Polar metabolites of human SEM leukemia cells recovered from the skull and spleen of xenografted mice on copper-replete or copper-depleted diets

SEM is a human B-cell acute lymphoblastic leukemia line. Here it was grown as a xenograft in irradiated NOD-SCID mice fed either a copper-replete diet or a copper-deficient diet plus zinc acetate in the drinking water; zinc further limits copper uptake from the gut. Leukemia cells were recovered from the skull, which stands in for central nervous system disease, and from the spleen, and were enriched by magnetically removing mouse cells. Copper is needed for mitochondrial complex IV, and the study links its depletion to disturbed nucleotide metabolism.

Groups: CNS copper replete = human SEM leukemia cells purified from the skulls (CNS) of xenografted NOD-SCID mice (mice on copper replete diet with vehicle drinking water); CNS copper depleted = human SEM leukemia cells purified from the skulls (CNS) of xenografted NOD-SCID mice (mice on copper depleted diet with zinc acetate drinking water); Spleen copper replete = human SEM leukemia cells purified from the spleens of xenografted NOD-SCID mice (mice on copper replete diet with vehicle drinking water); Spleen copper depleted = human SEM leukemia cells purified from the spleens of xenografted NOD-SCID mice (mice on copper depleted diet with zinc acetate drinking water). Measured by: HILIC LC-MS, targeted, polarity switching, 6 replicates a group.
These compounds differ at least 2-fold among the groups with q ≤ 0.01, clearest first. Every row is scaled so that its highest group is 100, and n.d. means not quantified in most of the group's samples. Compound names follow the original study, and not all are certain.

Dihydroxyacetone phosphate | CNS copper replete = 100, CNS copper depleted = 95, Spleen copper replete = 36, Spleen copper depleted = 15
Lysine | CNS copper replete = 80, CNS copper depleted = 100, Spleen copper replete = 45, Spleen copper depleted = 28
GMP | CNS copper replete = 100, CNS copper depleted = 92, Spleen copper replete = 41, Spleen copper depleted = 19
N-Formylmethionine | CNS copper replete = 100, CNS copper depleted = 100, Spleen copper replete = 95, Spleen copper depleted = 12
Guanidoacetic acid | CNS copper replete = 30, CNS copper depleted = 30, Spleen copper replete = 77, Spleen copper depleted = 100
Methionine | CNS copper replete = 48, CNS copper depleted = 100, Spleen copper replete = 38, Spleen copper depleted = 40
ADP-ribose | CNS copper replete = 20, CNS copper depleted = 30, Spleen copper replete = 100, Spleen copper depleted = 76
2-Aminoadipic acid | CNS copper replete = 25, CNS copper depleted = 38, Spleen copper replete = 56, Spleen copper depleted = 100
Guanosine | CNS copper replete = 38, CNS copper depleted = 46, Spleen copper replete = 100, Spleen copper depleted = 94
Methionine sulfoxide | CNS copper replete = 47, CNS copper depleted = 100, Spleen copper replete = 42, Spleen copper depleted = 53
Aspartic acid | CNS copper replete = 49, CNS copper depleted = 46, Spleen copper replete = 100, Spleen copper depleted = 65
Phosphoenolpyruvic acid | CNS copper replete = 49, CNS copper depleted = 44, Spleen copper replete = 100, Spleen copper depleted = 53

Dihydroxyacetone phosphate and GMP are highest in skull-derived cells and lowest in splenic cells from copper-depleted mice. Guanidinoacetate and 2-aminoadipate instead peak in splenic cells from copper-depleted mice, and cells from both sites may still carry some residual mouse cells after depletion.